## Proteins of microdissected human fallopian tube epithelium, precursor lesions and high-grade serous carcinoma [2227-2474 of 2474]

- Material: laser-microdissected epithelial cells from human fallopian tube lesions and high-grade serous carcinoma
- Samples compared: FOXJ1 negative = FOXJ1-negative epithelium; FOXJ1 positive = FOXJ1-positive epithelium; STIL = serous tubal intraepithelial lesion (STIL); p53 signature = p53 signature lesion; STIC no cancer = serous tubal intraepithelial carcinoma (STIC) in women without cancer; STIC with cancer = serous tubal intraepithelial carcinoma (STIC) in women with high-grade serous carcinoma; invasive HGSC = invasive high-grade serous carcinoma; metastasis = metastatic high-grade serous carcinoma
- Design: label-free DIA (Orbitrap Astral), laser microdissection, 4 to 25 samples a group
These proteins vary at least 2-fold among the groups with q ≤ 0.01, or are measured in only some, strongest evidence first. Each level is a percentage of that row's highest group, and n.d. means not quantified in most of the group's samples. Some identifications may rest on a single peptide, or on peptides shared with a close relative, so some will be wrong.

symbol,name,FOXJ1 negative,FOXJ1 positive,STIL,p53 signature,STIC no cancer,STIC with cancer,invasive HGSC,metastasis
SFN,14-3-3 protein sigma,45,47,41,57,55,92,61,100
PNO1,RNA-binding protein PNO1,66,43,70,79,65,80,100,79
APEH,Acylamino-acid-releasing enzyme,46,41,72,67,57,60,68,100
TECPR2,Tectonin beta-propeller repeat-containing protein 2,73,82,72,100,46,51,59,62
ME3,"NADP-dependent malic enzyme, mitochondrial",52,n.d.,92,100,49,58,45,46
SIRT6,NAD-dependent protein deacylase sirtuin-6,74,54,95,63,59,38,46,100
NIBAN2,Protein Niban 2,100,81,65,82,74,66,66,49
TNRC6B,Trinucleotide repeat-containing gene 6B protein,96,100,59,48,48,72,91,80
PGAP1,GPI inositol-deacylase,71,100,66,67,73,70,62,39
TRIM23,E3 ubiquitin-protein ligase TRIM23,90,79,68,100,68,66,66,42
ARMC2,Armadillo repeat-containing protein 2,50,100,62,64,81,69,67,66
GRK3,G protein-coupled receptor kinase 3,84,100,n.d.,52,n.d.,47,44,38
FLCN,Folliculin,62,100,n.d.,n.d.,n.d.,45,75,55
SEC11C,Signal peptidase complex catalytic subunit SEC11C,100,68,56,80,n.d.,49,75,40
ALG9,"Alpha-1,2-mannosyltransferase ALG9",80,49,85,100,63,62,66,58
PARP4,Protein mono-ADP-ribosyltransferase PARP4,100,92,84,79,77,74,38,51
SGK3,Serine/threonine-protein kinase Sgk3,74,100,72,75,50,59,53,40
CBX8,Chromobox protein homolog 8,49,100,80,71,92,85,88,74
ALOX15,Polyunsaturated fatty acid lipoxygenase ALOX15,29,100,n.d.,n.d.,n.d.,39,n.d.,56
EHD3,EH domain-containing protein 3,57,37,72,100,62,41,44,40
NT5DC2,5'-nucleotidase domain-containing protein 2,59,43,65,87,88,100,85,94
LMF1,Lipase maturation factor 1,80,100,88,62,73,45,42,78
SH3BP4,SH3 domain-binding protein 4,60,80,42,61,61,65,95,100
STMND1,Stathmin domain-containing protein 1,50,100,n.d.,n.d.,n.d.,n.d.,n.d.,n.d.
RASAL1,RasGAP-activating-like protein 1,84,38,51,63,67,77,59,100
PREX1,"Phosphatidylinositol 3,4,5-trisphosphate-dependent Rac exchanger 1 protein",100,47,54,79,60,70,61,71
SMIM1,Small integral membrane protein 1,n.d.,n.d.,n.d.,n.d.,n.d.,45,43,100
HMG20B,SWI/SNF-related matrix-associated actin-dependent regulator of chromatin subfamily E member 1-related,64,54,66,48,42,69,63,100
SFXN2,Sideroflexin-2,66,39,80,100,71,54,46,54
PIK3CB,"Phosphatidylinositol 4,5-bisphosphate 3-kinase catalytic subunit beta isoform",70,100,51,64,45,59,48,73
OXR1,Oxidation resistance protein 1,63,71,55,100,93,49,45,75
GLYATL1,Glycine N-acyltransferase-like protein 1,47,100,n.d.,n.d.,n.d.,52,n.d.,n.d.
OS9,Protein OS-9,53,43,54,58,70,74,76,100
AP1S3,AP-1 complex subunit sigma-3,55,100,n.d.,45,n.d.,43,51,44
LONP2,"Lon protease homolog 2, peroxisomal",75,95,100,67,69,61,49,57
HSD17B4,Peroxisomal multifunctional enzyme type 2,73,62,94,68,100,62,44,56
CRBN,Protein cereblon,57,61,100,71,78,49,49,56
FAM133B,Protein FAM133B,60,48,73,63,75,71,100,89
DDAH2,Putative hydrolase DDAH2,62,49,53,77,60,73,100,98
GLG1,Golgi apparatus protein 1,89,98,93,95,47,100,64,79
POLR2M,DNA-directed RNA polymerase II subunit GRINL1A,81,59,84,100,67,58,48,51
MTHFSD,Methenyltetrahydrofolate synthase domain-containing protein,77,100,81,79,46,64,58,51
ECSIT,"Evolutionarily conserved signaling intermediate in Toll pathway, mitochondrial",73,100,78,49,48,60,46,52
SLC39A11,Zinc transporter ZIP11,67,47,57,68,84,89,74,100
STK38,Serine/threonine-protein kinase 38,54,57,49,48,72,73,81,100
ZNF629,Zinc finger protein 629,68,42,80,85,68,78,80,100
TUSC2,Tumor suppressor candidate 2,75,100,n.d.,n.d.,45,70,78,84
DCDC2,Doublecortin domain-containing protein 2,47,94,54,52,68,100,42,93
COQ8A,"Atypical kinase COQ8A, mitochondrial",59,84,100,70,51,56,69,40
EPDR1,Mammalian ependymin-related protein 1,78,100,41,87,59,67,47,39
SMC4,Structural maintenance of chromosomes protein 4,53,44,59,58,91,79,78,100
ISOC2,Isochorismatase domain-containing protein 2,63,71,87,100,79,58,60,38
S100A16,Protein S100-A16,68,42,43,70,100,94,76,61
QSOX2,Sulfhydryl oxidase 2,61,100,71,62,69,59,44,64
UTP6,U3 small nucleolar RNA-associated protein 6 homolog,68,52,66,41,69,79,100,66
GLB1,Beta-galactosidase,60,85,49,65,69,96,86,100
MAN2C1,Alpha-mannosidase 2C1,90,100,77,94,59,78,76,47
SCLY,Selenocysteine lyase,73,100,82,63,80,49,62,56
JUP,Junction plakoglobin,95,85,100,99,87,64,52,48
OGFOD1,Prolyl 3-hydroxylase OGFOD1,n.d.,50,48,n.d.,79,76,92,100
PLEKHS1,Pleckstrin homology domain-containing family S member 1,n.d.,100,n.d.,n.d.,n.d.,n.d.,n.d.,42
CFAP251,Cilia- and flagella-associated protein 251,45,100,n.d.,n.d.,n.d.,n.d.,n.d.,n.d.
COA3,"Cytochrome c oxidase assembly factor 3 homolog, mitochondrial",78,100,51,48,58,96,79,69
CDKAL1,Threonylcarbamoyladenosine tRNA methylthiotransferase,56,45,55,57,67,94,70,100
VWA5A,von Willebrand factor A domain-containing protein 5A,90,100,52,49,86,82,52,46
FOXK2,Forkhead box protein K2,65,54,43,63,65,80,63,100
CALR,Calreticulin,60,49,57,63,63,96,82,100
TBL1X,F-box-like/WD repeat-containing protein TBL1X,46,63,61,41,50,60,100,59
COQ5,"2-methoxy-6-polyprenyl-1,4-benzoquinol methylase, mitochondrial",61,58,100,88,80,59,80,43
C1orf226,Uncharacterized protein C1orf226,n.d.,n.d.,38,65,51,52,100,84
CHTF18,Chromosome transmission fidelity protein 18 homolog,46,n.d.,61,68,87,100,84,99
NES,Nestin,40,65,58,97,100,61,70,53
ZBTB10,Zinc finger and BTB domain-containing protein 10,56,55,63,58,100,60,59,47
AGFG2,Arf-GAP domain and FG repeat-containing protein 2,100,95,73,95,82,52,78,46
SNX18,Sorting nexin-18,100,85,70,85,53,60,49,76
ACAA1,"3-ketoacyl-CoA thiolase, peroxisomal",50,45,59,58,82,100,65,45
ANP32A,Acidic leucine-rich nuclear phosphoprotein 32 family member A,53,48,58,63,62,65,65,100
TTC39B,Tetratricopeptide repeat protein 39B,67,100,44,51,67,41,50,54
PALM,Paralemmin-1,100,50,87,70,54,48,78,41
SDR39U1,Epimerase family protein SDR39U1,67,85,100,99,66,67,61,45
GALNT7,N-acetylgalactosaminyltransferase 7,96,83,67,100,72,77,45,52
RBBP9,Serine hydrolase RBBP9,63,41,59,82,56,57,100,87
SLC25A6,ADP/ATP translocase 3,58,54,70,66,100,50,48,49
CLN5,Bis(monoacylglycero)phosphate synthase CLN5,87,100,67,62,57,51,44,42
KCTD15,BTB/POZ domain-containing protein KCTD15,47,87,n.d.,77,85,73,100,38
DRAP1,Dr1-associated corepressor,50,49,75,98,79,77,81,100
PDIA3,Protein disulfide-isomerase A3,64,46,60,73,56,100,57,84
NSFL1C,NSFL1 cofactor p47,54,45,61,50,59,71,100,94
PLGRKT,Plasminogen receptor (KT),71,70,100,73,68,41,51,43
GSTO1,Glutathione S-transferase omega-1,67,54,100,99,50,39,62,76
DHRSX,Polyprenol dehydrogenase,77,84,n.d.,100,n.d.,62,43,68
LRRK1,Leucine-rich repeat serine/threonine-protein kinase 1,46,53,61,78,84,53,56,100
NRBP2,Nuclear receptor-binding protein 2,64,46,83,62,100,69,72,45
WDFY1,WD repeat and FYVE domain-containing protein 1,83,91,76,96,89,68,100,47
ACBD5,Acyl-CoA-binding domain-containing protein 5,64,89,54,89,100,70,49,65
NRM,Nurim,73,50,74,94,53,63,57,100
TBX2,T-box transcription factor TBX2,95,55,86,87,70,100,48,58
SNX14,Sorting nexin-14,79,100,73,62,83,57,72,47
REPIN1,DNA-binding protein REPIN1,55,59,100,47,70,81,82,91
PLCB1,"1-phosphatidylinositol 4,5-bisphosphate phosphodiesterase beta-1",76,57,73,100,49,43,47,61
DYNC1LI1,Cytoplasmic dynein 1 light intermediate chain 1,84,100,70,91,73,60,53,49
SSBP4,Single-stranded DNA-binding protein 4,50,100,79,56,n.d.,39,82,74
SLC25A19,Mitochondrial thiamine pyrophosphate carrier,n.d.,61,n.d.,50,100,52,95,55
MAP4,Microtubule-associated protein 4,58,61,68,77,100,50,59,42
CRYBG3,Very large A-kinase anchor protein,78,100,75,71,71,70,71,46
APOD,Apolipoprotein D,100,83,72,45,39,72,61,43
TC2N,Tandem C2 domains nuclear protein,63,100,n.d.,n.d.,61,50,n.d.,46
BRD10,Uncharacterized bromodomain-containing protein 10,93,67,100,95,48,56,39,57
PPIL3,Peptidyl-prolyl cis-trans isomerase-like 3,81,100,65,69,55,51,62,39
LDAH,Lipid droplet-associated hydrolase,68,58,90,100,52,64,55,45
HMGN2/HMGN3,Non-histone chromosomal protein HMG-17,80,91,100,63,80,44,53,42
KIRREL1,Kin of IRRE-like protein 1,79,42,90,96,78,100,91,97
POR,NADPH--cytochrome P450 reductase,66,87,58,49,61,83,75,100
COX7A2L,"Cytochrome c oxidase subunit 7A2-like, mitochondrial",69,75,100,68,62,44,52,57
CDC123,Translation initiation factor eIF2 assembly protein,59,47,58,50,73,100,92,88
EFNB3,Ephrin-B3,n.d.,100,n.d.,n.d.,n.d.,49,80,52
PLS3,Plastin-3,82,60,61,90,60,48,49,100
BNIP3L/BNIP3,BCL2/adenovirus E1B 19 kDa protein-interacting protein 3-like,84,95,89,100,78,55,60,49
SORD,Sorbitol dehydrogenase,60,55,100,77,54,49,59,42
TMPPE,Transmembrane protein with metallophosphoesterase domain,83,100,62,61,68,80,67,50
PCBD2,Pterin-4-alpha-carbinolamine dehydratase 2,69,76,81,100,49,48,64,43
SYPL1,Synaptophysin-like protein 1,64,63,82,100,52,51,52,46
MACROD2,ADP-ribose glycohydrolase MACROD2,90,81,100,86,63,46,55,61
SDK1,Protein sidekick-1,75,80,92,100,43,63,40,59
DIS3,Exosome complex exonuclease RRP44,72,62,72,45,84,81,100,87
CFI,Complement factor I,43,41,75,56,54,100,76,44
EHD2,EH domain-containing protein 2,100,69,99,69,44,53,56,43
PPAT,Amidophosphoribosyltransferase,73,49,94,81,96,86,94,100
SDE2,Splicing regulator SDE2,66,55,90,45,73,92,96,100
SDF4,45 kDa calcium-binding protein,50,44,66,58,100,65,63,89
GRPEL1,"GrpE protein homolog 1, mitochondrial",42,57,54,48,87,73,57,100
ARHGAP8,Rho GTPase-activating protein 8,91,50,72,70,84,100,89,73
ERCC6,DNA excision repair protein ERCC-6,60,57,48,55,66,85,94,100
GSTZ1,Maleylacetoacetate isomerase,93,71,57,100,89,52,62,43
YARS1,"Tyrosine--tRNA ligase, cytoplasmic",55,50,62,52,65,66,55,100
ATP5MG,"ATP synthase F(0) complex subunit g, mitochondrial",82,89,81,100,97,65,60,49
ITPK1,Inositol-tetrakisphosphate 1-kinase,81,64,67,100,65,43,49,43
FCER1G,High affinity immunoglobulin epsilon receptor subunit gamma,91,n.d.,72,100,46,52,72,66
GBP2,Guanylate-binding protein 2,82,47,98,100,87,72,63,89
ABITRAM,Protein Abitram,n.d.,70,55,n.d.,45,100,61,71
B2M,Beta-2-microglobulin,44,41,65,40,56,88,100,60
CASP7,Caspase-7,71,100,68,67,63,48,64,75
BLOC1S4,Biogenesis of lysosome-related organelles complex 1 subunit 4,78,58,86,100,60,78,57,43
GNG12,Guanine nucleotide-binding protein G(I)/G(S)/G(O) subunit gamma-12,76,100,66,81,91,49,69,61
HMGN1,Non-histone chromosomal protein HMG-14,80,66,95,100,75,50,58,43
PCDH7,Protocadherin-7,74,100,58,74,46,65,70,91
MAL2,Protein MAL2,61,91,46,55,100,72,93,65
SLC25A1,"Tricarboxylate transport protein, mitochondrial",99,100,93,98,72,62,56,49
COX20,"Cytochrome c oxidase assembly protein COX20, mitochondrial",47,n.d.,100,76,90,86,92,74
CNOT8,CCR4-NOT transcription complex subunit 8,73,69,49,49,41,100,56,96
IFRD2,Interferon-related developmental regulator 2,72,42,87,60,75,100,94,81
MAPKAPK3,MAP kinase-activated protein kinase 3,63,n.d.,69,50,73,90,80,100
ENTPD1,Ectonucleoside triphosphate diphosphohydrolase 1,100,n.d.,72,97,51,48,77,46
NID2,Nidogen-2,69,48,42,57,80,55,100,59
QPCTL,Glutaminyl-peptide cyclotransferase-like protein,78,46,77,65,100,96,77,79
AAMP,Angio-associated migratory cell protein,62,58,70,45,83,83,100,71
SEPTIN11,Septin-11,93,80,74,100,85,70,70,49
SNIP1,Smad nuclear-interacting protein 1,56,42,66,81,79,100,72,85
STARD7,"StAR-related lipid transfer protein 7, mitochondrial",53,48,59,59,63,100,93,62
ZKSCAN1,Zinc finger protein with KRAB and SCAN domains 1,58,100,69,58,47,63,54,74
PML,Protein PML,81,48,96,85,67,100,86,73
TEKT4,Tektin-4,52,100,n.d.,n.d.,n.d.,n.d.,n.d.,n.d.
TTC4,Tetratricopeptide repeat protein 4,61,75,55,54,48,100,97,73
EXPH5,Exophilin-5,n.d.,100,n.d.,n.d.,47,62,62,83
PRNP,Major prion protein,43,n.d.,47,n.d.,47,52,100,69
TRPM4,Transient receptor potential cation channel subfamily M member 4,93,69,71,100,74,75,43,44
ATAT1,Alpha-tubulin N-acetyltransferase 1,58,100,45,66,59,68,78,51
GALT,Galactose-1-phosphate uridylyltransferase,76,55,71,100,45,74,69,61
PAPSS2,Bifunctional 3'-phosphoadenosine 5'-phosphosulfate synthase 2,73,100,46,60,60,69,51,88
CDK4,Cyclin-dependent kinase 4,49,n.d.,46,66,n.d.,87,73,100
NAB1,NGFI-A-binding protein 1,68,59,75,45,93,83,100,60
H2BC13,Histone H2B type 1-L,74,76,100,84,78,47,63,50
RGS19,Regulator of G-protein signaling 19,100,99,66,80,78,61,84,45
ITIH2,Inter-alpha-trypsin inhibitor heavy chain H2,76,57,100,66,48,81,91,42
MARS2,"Methionine--tRNA ligase, mitochondrial",45,57,77,91,48,100,62,54
TM7SF2,Delta(14)-sterol reductase TM7SF2,77,100,78,87,62,61,50,60
CEMIP2,Cell surface hyaluronidase CEMIP2,62,60,61,100,90,67,49,62
ZMYM2,Zinc finger MYM-type protein 2,82,71,83,50,85,76,100,88
HTATIP2,Protein HTATIP2,49,50,51,55,100,67,77,87
TRPS1,Zinc finger transcription factor Trps1,70,49,63,52,100,65,89,61
DAP,Death-associated protein 1,64,65,85,100,50,47,44,50
MTX2,Metaxin-2,62,78,83,100,83,62,71,50
CWF19L2,CWF19-like protein 2,69,48,72,75,77,67,100,88
IKZF4,Zinc finger protein Eos,n.d.,100,n.d.,n.d.,48,72,79,80
NMNAT1,Nicotinamide/nicotinic acid mononucleotide adenylyltransferase 1,84,62,99,76,100,66,80,47
CDH12,Cadherin-12,100,n.d.,n.d.,n.d.,n.d.,n.d.,n.d.,50
ARMT1,Damage-control phosphatase ARMT1,65,58,76,100,62,68,48,77
SUZ12,Polycomb protein SUZ12,54,56,52,48,73,70,70,100
SIRT2,NAD-dependent protein deacetylase sirtuin-2,80,100,90,65,69,50,96,47
HCFC2,Host cell factor 2,79,100,n.d.,62,49,67,75,45
ABHD5,1-acylglycerol-3-phosphate O-acyltransferase ABHD5,n.d.,100,n.d.,n.d.,n.d.,57,60,46
CTSB,Cathepsin B,70,56,53,44,100,55,91,63
CAP2,Adenylyl cyclase-associated protein 2,48,47,48,84,52,51,79,100
IDO1,"Indoleamine 2,3-dioxygenase 1",n.d.,n.d.,n.d.,n.d.,n.d.,100,n.d.,44
EEA1,Early endosome antigen 1,79,58,76,100,55,60,49,70
ZNF516,Zinc finger protein 516,66,100,54,63,58,71,45,69
NSUN3,"tRNA (cytosine(34)-C(5))-methyltransferase, mitochondrial",n.d.,100,58,48,n.d.,93,97,67
SLC23A1,Solute carrier family 23 member 1,48,100,n.d.,n.d.,n.d.,n.d.,n.d.,n.d.
RBM7,RNA-binding protein 7,59,58,52,49,47,62,76,100
CADM2,Cell adhesion molecule 2,64,100,n.d.,27,n.d.,n.d.,n.d.,n.d.
TBC1D24,TBC1 domain family member 24,97,72,94,100,62,69,48,82
NDUFA7,NADH dehydrogenase [ubiquinone] 1 alpha subcomplex subunit 7,71,74,100,96,49,54,59,45
FZD3,Frizzled-3,87,78,94,100,45,47,78,n.d.
MED26,Mediator of RNA polymerase II transcription subunit 26,49,64,61,52,93,100,93,97
PLP2,Proteolipid protein 2,69,100,75,73,71,62,48,53
KDSR,3-ketodihydrosphingosine reductase,98,73,82,100,70,66,47,70
L1CAM,Neural cell adhesion molecule L1,38,100,41,n.d.,60,41,65,56
ALOXE3,Hydroperoxide isomerase ALOXE3,n.d.,n.d.,n.d.,n.d.,n.d.,42,37,100
SNX15,Sorting nexin-15,77,50,72,76,100,80,83,98
INF2,Inverted formin-2,56,47,82,100,61,65,57,70
CCDC18,Coiled-coil domain-containing protein 18,73,100,57,62,46,47,49,73
CPT1A,"Carnitine O-palmitoyltransferase 1, liver isoform",65,81,47,50,64,82,76,100
ARMCX2,Armadillo repeat-containing X-linked protein 2,67,48,77,87,100,62,58,56
USP36,Ubiquitin carboxyl-terminal hydrolase 36,60,n.d.,49,67,97,75,100,100
BAG1,BAG family molecular chaperone regulator 1,86,71,91,83,57,100,47,67
KIF1B,Kinesin-like protein KIF1B,63,60,48,66,62,72,94,100
STK32C,Serine/threonine-protein kinase 32C,n.d.,100,49,n.d.,54,n.d.,79,80
MTFP1,Mitochondrial fission process protein 1,54,48,70,48,73,56,100,84
R3HCC1,R3H and coiled-coil domain-containing protein 1,65,100,75,66,62,48,53,70
TNS1,Tensin-1,56,48,66,64,61,57,100,72
ANKRD27,Ankyrin repeat domain-containing protein 27,61,57,66,48,77,86,100,97
CPNE2,Copine-2,89,100,55,90,95,69,59,49
TIMP1,Metalloproteinase inhibitor 1,66,53,61,47,94,100,79,76
SDCBP,Syntenin-1,86,78,72,96,100,47,59,55
DOCK4,Dedicator of cytokinesis protein 4,90,100,50,65,n.d.,61,50,95
AARS1,"Alanine--tRNA ligase, cytoplasmic",60,62,52,58,50,73,51,100
SLC44A2,Choline transporter-like protein 2,100,62,79,100,95,81,95,49
VMA21,Vacuolar ATPase assembly integral membrane protein VMA21,63,49,100,58,60,59,56,61
TSC22D1,TSC22 domain family protein 1,80,48,90,68,78,100,73,79
ANGEL2,Protein angel homolog 2,62,100,59,64,59,49,50,62
C11orf68,UPF0696 protein C11orf68,71,48,100,65,56,51,77,62
ABCD4,Lysosomal cobalamin transporter ABCD4,86,100,49,66,73,65,55,72
TAF7,Transcription initiation factor TFIID subunit 7,94,94,82,49,79,88,100,87
ACSL1,Long-chain-fatty-acid--CoA ligase 1,88,61,76,82,100,94,50,56
RRM1,Ribonucleoside-diphosphate reductase large subunit,72,49,75,90,77,65,60,100
NPC2,NPC intracellular cholesterol transporter 2,50,100,53,65,96,61,66,60
TRMU,Mitochondrial tRNA-specific 2-thiouridylase 1,72,100,75,50,65,80,69,68
CBS,Cystathionine beta-synthase,n.d.,n.d.,n.d.,n.d.,72,64,55,100
CFAP184,Cilia- and flagella-associated protein 184,67,100,n.d.,n.d.,n.d.,n.d.,n.d.,n.d.
ALDH1L2,Mitochondrial 10-formyltetrahydrofolate dehydrogenase,n.d.,n.d.,n.d.,n.d.,n.d.,31,50,100
CTHRC1,Collagen triple helix repeat-containing protein 1,n.d.,n.d.,n.d.,n.d.,n.d.,39,45,100
ELAPOR1,Endosome/lysosome-associated apoptosis and autophagy regulator 1,72,70,68,100,100,37,48,n.d.
CLDN6,Claudin-6,n.d.,n.d.,n.d.,n.d.,66,100,91,44
UBE2C,Ubiquitin-conjugating enzyme E2 C,n.d.,n.d.,n.d.,n.d.,63,76,53,100
PTX3,Pentraxin-related protein PTX3,70,84,100,n.d.,n.d.,94,81,86
SCD,Stearoyl-CoA desaturase,n.d.,n.d.,n.d.,n.d.,n.d.,n.d.,93,100
DNAAF11,Dynein axonemal assembly factor 11,n.d.,100,n.d.,n.d.,n.d.,n.d.,n.d.,n.d.
MDH1B,Putative malate dehydrogenase 1B,n.d.,100,n.d.,n.d.,n.d.,n.d.,n.d.,n.d.